Lipid profiles of mouse left-ventricle regions at several times after myocardial ischemia/reperfusion

Mice underwent ischemia/reperfusion injury by temporary ligation of the left anterior descending coronary artery, and left-ventricle tissue was collected from 0 hours to 7 days afterwards. Under a light microscope, the tissue was split into the infarct, the border zone next to it and remote myocardium, and sham-operated hearts served as the baseline. Lipids were measured by targeted LC-MS/MS and normalised to tissue protein. After reperfusion, the infarct loses cardiomyocytes and is invaded by inflammatory cells, first neutrophils and later macrophages, before scar formation begins.

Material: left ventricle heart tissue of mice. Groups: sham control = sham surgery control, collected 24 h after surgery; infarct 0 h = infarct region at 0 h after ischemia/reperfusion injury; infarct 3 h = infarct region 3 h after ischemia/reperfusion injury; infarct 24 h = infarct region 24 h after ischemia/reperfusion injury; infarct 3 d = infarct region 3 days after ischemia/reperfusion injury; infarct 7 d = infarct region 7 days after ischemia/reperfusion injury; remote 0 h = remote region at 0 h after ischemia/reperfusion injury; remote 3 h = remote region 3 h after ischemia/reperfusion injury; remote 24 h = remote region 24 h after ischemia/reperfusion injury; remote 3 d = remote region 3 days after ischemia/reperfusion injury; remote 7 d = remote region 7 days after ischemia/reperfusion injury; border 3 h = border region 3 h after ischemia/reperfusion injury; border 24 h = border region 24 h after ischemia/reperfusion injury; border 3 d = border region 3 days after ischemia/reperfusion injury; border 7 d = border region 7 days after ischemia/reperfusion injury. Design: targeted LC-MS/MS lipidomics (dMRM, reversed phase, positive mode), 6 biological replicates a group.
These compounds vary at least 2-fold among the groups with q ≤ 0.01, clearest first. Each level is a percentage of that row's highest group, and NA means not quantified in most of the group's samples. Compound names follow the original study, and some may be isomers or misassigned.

Molecule	sham control	infarct 0 h	infarct 3 h	infarct 24 h	infarct 3 d	infarct 7 d	remote 0 h	remote 3 h	remote 24 h	remote 3 d	remote 7 d	border 3 h	border 24 h	border 3 d	border 7 d
CE 20:2	<1	<1	<1	7	95	5	1	<1	<1	6	<1	<1	4	100	2
CE 22:4	1	2	2	13	80	24	1	<1	1	10	2	<1	6	100	4
CE 22:5	3	3	3	25	78	18	4	<1	2	13	4	1	14	100	7
CE 24:4	<1	<1	2	13	100	17	1	<1	2	12	1	1	8	95	6
CE 24:5	1	1	2	12	83	19	<1	<1	2	16	2	1	8	100	8
CE 20:3	6	6	5	42	73	27	5	1	3	13	7	3	17	100	12
CE 22:6	9	9	5	100	59	30	7	1	6	16	10	3	40	77	14
HexCer 18:1;O2/16:0	5	6	11	46	93	56	7	3	5	21	8	5	28	100	26
TG 50:4	6	11	100	9	4	6	12	36	6	6	9	56	6	4	10
HexCer 18:1;O2/24:1	6	7	15	46	100	46	6	6	6	27	10	8	31	88	24
CE 20:5	13	14	10	75	100	30	9	2	6	24	10	5	43	86	15
TG 48:1	8	7	100	20	9	14	14	34	4	8	12	65	11	10	9
TG 48:3	7	11	100	16	6	13	13	31	6	7	10	58	9	6	7
DG 16:1_18:1	10	13	100	19	10	11	11	55	5	9	13	85	15	13	13
TG 50:3	6	8	100	15	6	8	12	35	5	8	10	67	8	6	10
HexCer 18:1;O2/24:0	9	9	18	45	100	54	9	7	8	27	15	9	31	99	29
DG 18:1_18:1	19	20	100	22	9	18	18	69	9	13	18	90	16	10	21
TG 52:1	9	11	100	26	13	12	15	46	6	14	15	65	11	17	12
CE 20:4	15	18	11	100	69	64	12	2	8	23	20	5	47	76	31
TG 48:0	11	11	100	24	12	21	17	36	6	12	15	64	13	17	13
TG 52:2	10	14	100	28	10	16	14	45	6	13	18	63	12	13	15
LPC O-18:1	9	10	29	100	90	42	10	11	8	26	11	15	45	93	24
TG 50:1	11	12	100	27	10	12	17	46	6	14	18	67	13	13	13
DG 16:0_18:1	19	23	100	24	16	24	23	66	11	18	23	96	21	19	26
TG 51:1	11	14	100	26	13	20	15	38	8	14	18	70	13	13	18
DG 18:1_18:2	27	30	95	21	11	18	25	74	15	19	25	100	24	12	28
TG 51:2	13	12	100	28	12	22	17	43	7	14	18	67	14	15	18
TG 50:2	11	14	100	26	10	16	22	43	8	14	17	69	13	12	17
TG 53:2	13	13	100	24	10	12	18	43	9	14	18	66	11	13	13
TG 54:3	17	18	100	33	9	15	19	49	8	17	21	61	14	13	15
PS 34:1	15	14	30	99	86	72	11	17	15	30	22	24	66	100	30
PS 34:2	11	14	40	100	90	22	12	20	19	32	16	25	63	79	17
TG 54:2	17	15	100	28	10	11	17	43	10	17	20	67	13	15	16
HexCer 18:1;O2/22:0	14	16	26	70	100	57	13	13	13	29	20	18	42	88	31
TG 52:4	15	18	100	22	9	14	25	53	11	16	25	65	14	11	22
TG 54:4	24	20	100	33	10	17	25	54	11	18	27	65	16	14	22
DG 16:0_18:2	24	31	100	26	14	23	25	61	13	22	24	82	26	16	28
TG 54:5	25	25	100	25	9	16	29	56	12	20	25	58	16	14	23
TG 54:6	20	28	100	19	9	11	28	60	11	17	23	53	14	12	18
LPC O-16:0	20	22	33	100	74	34	18	21	18	28	17	23	54	73	20
TG 54:1	21	21	100	34	16	20	19	42	11	19	25	57	17	21	18
TG 52:3	19	21	100	29	12	19	25	55	12	18	26	70	15	14	24
LPC O-18:0	19	20	40	100	63	29	17	20	17	25	15	21	49	65	20
DG 18:2_18:2	49	51	91	33	14	36	49	76	22	25	46	100	33	14	56
Cer 18:0;O2/24:0	24	20	48	100	46	31	22	20	20	21	14	38	84	45	18
LPC 18:2	24	22	100	69	26	19	17	24	16	21	17	33	33	25	20
PC 30:0	32	26	41	77	100	61	24	26	23	40	27	31	60	92	40
SM 34:2	23	24	46	75	100	60	21	24	22	34	28	25	60	91	44
SM 34:0	33	20	40	100	74	92	25	21	17	35	29	22	60	76	59
GM3 18:1;O2/16:0	34	22	37	46	100	68	22	22	20	33	29	25	45	86	44
DG 18:0_18:1	41	42	100	46	29	47	33	81	20	28	33	85	38	34	46
PC 33:1 or PC O-34:1	37	31	46	87	100	43	27	32	22	44	31	33	66	82	34
PS 38:6	20	28	100	58	37	16	28	32	26	26	18	42	46	32	12
PI 32:1	22	34	100	45	28	24	30	70	27	24	11	91	40	29	16
LPC 20:3	25	24	100	42	23	25	18	24	15	19	21	32	28	24	24
LPC 16:1	29	28	100	80	52	31	23	41	23	32	23	53	59	51	28
DG 18:1_18:3	54	53	79	32	17	40	49	88	22	33	49	100	26	20	53
PC 29:0	31	22	52	59	100	61	24	27	26	38	25	24	51	99	39
PI 36:3	35	34	100	41	25	17	36	60	25	34	25	62	40	29	24
PC 31:0 or PC O-32:0	34	28	43	100	59	53	26	26	20	31	27	28	58	59	35
LPC 20:5	37	33	100	88	55	24	27	27	22	31	21	48	46	48	24
TG 56:8	40	63	100	38	21	16	67	71	26	35	34	63	29	28	23
Cer 18:0;O2/24:1	28	26	55	85	74	42	27	31	27	43	24	44	88	100	35
Hex2Cer 18:1;O2/24:1	24	24	60	61	100	78	20	21	16	30	22	31	43	97	49
LPC 14:0	36	37	59	100	87	60	30	36	29	41	32	51	92	88	43
Hex2Cer 18:1;O2/24:0	27	27	80	64	88	64	22	23	17	26	30	40	52	100	43
LPC 18:1	30	28	100	62	36	30	22	33	20	26	23	43	43	37	29
PC 32:1	40	26	45	75	100	94	24	34	18	36	38	34	58	93	60
DG 18:1_20:3	83	73	75	40	30	27	49	100	22	34	44	83	39	29	40
SM 36:2	29	24	33	47	37	100	22	18	19	33	43	30	38	42	72
SM 42:2	35	36	54	76	100	63	31	31	31	50	36	37	65	97	56
DG 18:2_20:3	100	84	82	45	22	30	71	79	31	45	58	76	40	30	53
PC 33:0	50	40	56	85	98	74	39	45	24	52	42	45	70	100	56
PS 36:2	33	26	43	71	53	100	25	24	19	39	34	28	49	54	57
LPC O-20:0	40	44	80	100	92	51	31	36	30	45	33	36	68	86	29
LPC 17:0	38	40	88	100	66	45	31	47	24	41	29	52	55	54	44
PC 32:2	38	34	66	81	80	42	30	40	38	41	31	47	100	85	33
LPC 16:0	35	33	100	88	50	37	29	37	25	35	29	50	61	51	32
LPC 22:0	39	31	100	92	62	65	28	34	26	34	34	43	59	56	51
TG 56:6	55	61	100	52	27	19	69	76	26	39	54	71	25	37	36
PE P-36:4	57	34	55	58	74	100	35	30	20	41	51	33	51	80	77
LPC 18:3	37	41	100	55	36	32	33	37	22	37	24	46	37	38	28
PE 32:1	42	22	42	56	100	64	24	38	15	33	32	32	55	93	34
SM 42:3	21	21	38	56	96	70	20	18	18	38	25	23	46	100	45
PC P-30:0	37	48	59	80	100	62	35	39	30	50	46	43	62	85	50
LPC 24:0	46	33	86	100	85	83	29	36	29	42	42	49	67	72	63
PC 35:3 or PC O-36:3 or PC P-36:2	51	32	49	100	71	57	33	36	25	42	39	36	70	69	53
Hex2Cer 18:1;O2/22:0	28	29	100	76	41	27	26	25	18	23	18	44	49	46	29
LPC 17:1	41	39	100	74	48	40	30	52	28	41	34	59	53	45	33
LPC 15:0	53	45	100	100	65	55	36	53	29	50	43	61	64	67	53
PE O-34:1	51	35	70	100	79	47	33	33	29	39	27	33	83	86	33
HexCer 18:1;O2/20:0	40	33	59	79	89	85	37	34	32	48	41	33	72	100	77
DG 18:0_18:2	36	40	100	53	36	26	35	59	25	34	30	63	51	34	35
PS 38:4	37	31	38	41	22	100	25	23	22	28	39	24	42	33	57
DG 18:1_20:4	65	77	91	48	46	44	75	81	28	32	43	100	46	49	56
LPC 22:1	43	39	100	85	61	69	31	40	26	34	42	53	58	62	47
LPC 22:6	66	66	100	58	28	38	56	61	39	41	32	66	54	30	39
DG 16:0_22:6	78	91	91	81	46	29	71	100	51	52	46	90	90	55	36
PE 40:7	99	71	100	49	29	28	73	81	60	49	53	74	58	30	48
LPC 18:0	39	43	82	100	62	40	32	34	29	41	29	48	71	57	40
Cer 18:2;O2/24:1	37	49	51	48	97	77	38	44	34	65	44	39	54	100	83
DG 18:2_20:4	59	100	66	39	24	27	89	70	25	38	51	61	38	31	39
Cer 18:1;O2/16:0	52	40	61	65	75	59	47	45	24	44	27	43	78	100	65
LPC 20:2	52	51	100	82	85	59	37	49	34	49	37	56	67	82	51
Cer 18:1;O2/24:1	40	39	63	78	95	65	39	44	38	51	32	42	78	100	53
PC 35:4 or PC O-36:4	68	54	66	100	91	92	53	47	30	57	57	49	78	94	71
PC 36:6	48	56	54	86	82	31	48	48	58	63	33	41	100	82	35
PS 36:1	35	35	48	49	41	100	30	29	26	30	37	30	39	45	52
Sphingosine 18:2;O2	39	53	46	34	68	100	50	40	29	49	42	32	40	78	96
LPC O-22:0	43	42	83	100	100	50	34	44	28	38	44	47	76	91	60
LPC 20:0	40	36	90	100	52	61	31	35	26	32	38	48	59	47	44
PC 34:0	54	49	68	85	98	74	40	56	30	56	53	54	80	100	54
SM 42:1	54	42	83	98	100	70	42	48	41	49	49	49	78	89	60
TG 58:8	76	85	100	85	39	27	91	68	35	52	50	79	43	52	40
LPC 20:4	39	43	100	52	36	45	36	41	29	34	34	50	46	36	46
LPC 19:0	45	51	97	100	79	51	42	50	28	53	39	48	62	65	51
PC 31:1 or PC O-32:1 or PC P-32:0	61	47	69	100	73	74	47	46	31	56	49	47	75	70	67
DG 18:1_20:0	100	68	89	64	30	51	61	81	41	52	73	85	59	32	57
PC 39:8 or PC O-40:8 or PC P-40:7	56	49	82	98	100	78	45	55	40	63	55	62	87	92	66
DG 16:0_20:4	39	67	100	74	81	56	59	73	28	48	53	70	54	77	56
SM 32:2	35	44	63	100	90	63	32	36	33	41	35	41	88	86	39
PI 40:4	59	53	56	70	76	100	49	44	31	61	51	42	82	86	89
PC 34:2	67	31	68	100	40	68	38	40	25	40	49	56	69	48	58
PS 40:6	71	70	91	72	30	100	54	56	54	48	69	56	55	38	73
PE P-36:1	53	43	82	100	80	56	41	62	34	51	44	58	74	66	41
LPI 18:2	74	65	73	100	44	36	55	72	46	52	31	82	71	52	50
PG 36:1	64	45	74	53	74	72	49	43	29	66	40	49	62	100	61
PC 36:4	82	53	84	72	46	100	49	57	32	55	70	62	73	51	80
Cer 18:1;O2/20:0	79	100	86	79	33	56	76	85	50	64	49	74	78	38	77
PI 38:4	69	43	68	70	51	100	46	40	31	51	60	42	69	59	81
PC 33:2 or PC O-34:2 or PC P-34:1	60	47	64	100	58	76	43	43	33	49	44	45	69	59	60
DG 16:0_20:3	66	66	100	60	65	32	56	87	28	39	50	98	54	63	59
PC 40:8	100	79	98	70	41	36	63	75	52	62	60	87	78	42	56
SM 38:2	65	42	67	70	30	100	46	46	38	48	71	49	59	42	95
PI 40:7	61	75	100	73	64	34	75	69	44	57	41	67	80	63	39
PC 32:0	70	46	76	81	89	100	39	46	34	46	49	53	85	90	76
PC 34:5	53	70	100	78	77	38	46	58	41	49	44	58	71	80	41
PE 34:1	73	37	68	79	75	93	40	50	26	44	49	54	72	100	66
LPC 20:1	44	49	100	93	60	48	40	49	33	42	36	57	65	58	47
PC 32:3	49	60	99	81	93	40	38	61	51	50	33	66	100	99	48
DG 18:0_20:4	37	41	100	73	79	65	48	53	36	64	54	65	79	79	63
PC 33:3 or PC O-34:3 or PC P-34:2	100	61	80	69	29	57	59	62	41	47	43	54	73	39	64
PC 34:3	51	43	100	90	58	48	40	62	40	48	41	65	78	65	47
PC 35:2 or PC O-36:2	60	41	77	100	66	40	43	46	35	55	43	55	81	69	54
Cer 18:2;O2/22:0	73	75	73	56	40	87	72	70	48	62	65	69	65	39	100
LPE 22:6	87	72	100	89	41	51	74	65	53	63	42	84	83	49	59
PC 39:5 or PC O-40:5	55	48	68	87	100	68	42	51	39	63	50	48	89	89	46
Cer 18:1;O2/24:0	50	49	83	80	100	38	44	55	52	66	37	53	81	83	42
PC 40:6	100	60	88	75	35	93	66	58	37	52	61	58	68	45	66
PE 36:4	100	49	92	70	28	47	48	57	29	32	76	65	76	35	60
PE P-34:1	67	58	92	90	93	84	50	62	40	60	61	63	79	100	74
PI 36:5	49	59	100	94	92	44	60	71	42	57	39	72	99	87	43
PE O-36:4	84	50	73	100	61	77	51	52	35	47	64	42	80	76	69
PC 36:2	72	41	71	100	55	73	48	54	30	54	61	55	88	54	74
LPC 22:5	80	79	100	65	37	64	71	73	44	54	55	85	67	41	65
PC 38:4	75	45	72	63	40	100	55	48	34	42	69	52	57	47	87
DG 16:0_22:5	95	86	86	83	46	50	75	100	51	54	56	96	97	66	42
PS 40:5	52	38	62	53	32	100	38	38	35	39	48	37	44	44	55
PG 36:2	66	48	55	67	41	100	60	36	27	46	48	40	57	49	69
PC 34:4	63	62	84	83	98	56	48	58	51	66	51	68	90	100	56
PC 40:7	99	64	92	100	40	79	69	63	45	53	80	71	78	46	75
SM 43:1	62	54	90	76	91	63	45	60	49	57	51	60	73	100	58
PC 36:3	82	49	91	100	55	65	54	59	35	52	59	67	86	64	73
LPC P-17:0	57	67	97	89	82	100	65	64	44	59	52	68	63	96	65
PC 38:7	81	85	100	72	66	40	70	69	54	67	55	73	86	59	56
PE O-38:5 or PE P-38:4	77	48	69	100	54	62	56	61	35	49	58	46	97	63	59
PE 34:3	66	45	100	83	70	60	39	55	39	55	51	64	70	82	54
PG 34:1	82	48	86	100	65	97	60	51	38	65	69	58	88	80	69
PE 35:1	85	49	88	83	100	71	48	60	41	68	72	58	80	100	62
LPE 18:2	91	76	91	100	54	48	67	64	56	55	52	83	83	60	60
PE P-38:4	70	66	87	84	74	100	53	60	46	62	77	50	79	96	75
LPE P-18:1	86	81	42	87	80	71	84	69	58	76	52	80	100	90	79
PI 38:6	86	97	100	90	81	48	89	82	78	80	55	79	98	91	50
SM 35:2	56	56	80	91	90	100	48	60	54	59	61	63	91	81	79
SM 40:3	83	58	97	80	47	100	59	55	40	50	79	63	80	61	93
PC 38:8	74	78	100	85	51	51	69	65	62	64	50	63	95	53	49
LPE 18:0	78	64	44	96	67	60	62	58	48	62	45	71	100	67	62
PC 38:6	98	73	100	96	45	86	77	66	42	57	71	69	87	55	74
PC 37:4 or PC O-38:4	78	67	92	97	91	85	60	65	49	69	70	64	94	100	75
SM 40:1	58	55	100	79	66	45	49	60	53	63	46	63	75	63	55
PC 38:5	100	73	96	95	51	88	75	68	39	60	78	69	80	63	83
PC O-34:4 or PC P-34:3	82	80	95	99	85	100	72	54	46	64	66	79	98	75	78
PC 39:6 or PC O-40:6	87	70	100	83	46	51	72	60	42	63	57	74	79	60	54
SM 41:1	66	57	100	90	82	58	50	62	52	61	53	62	76	81	65
LPE P-18:0	77	76	46	100	79	83	70	62	56	75	58	78	98	86	74
PC 38:3	89	59	100	89	56	88	67	70	43	60	70	71	95	60	88
PC 40:4	82	75	87	85	78	97	68	60	45	63	89	64	91	68	100
Cer 18:1;O2/22:0	83	90	100	89	47	66	70	79	63	60	56	78	79	59	73
PC 37:6 or PC P-38:5	100	69	94	72	53	48	63	68	49	67	48	62	90	63	52
LPC P-16:0	75	89	71	93	48	77	79	75	57	70	56	88	100	62	83

Triacylglycerols and diacylglycerols rise sharply in the infarct at 3 h, also in the border zone and less so in remote myocardium at the same time, and fall back by 24 h, consistent with acute lipid accumulation in ischemic tissue. Cholesteryl esters and hexosylceramides peak later, in the infarct at 24 h to 3 days and in the border zone at 3 days, when lipid-laden macrophages fill the healing infarct. Infarct and border samples are morphologically dissected regions whose cell makeup changes over time, and damaged tissue may retain some blood despite saline perfusion.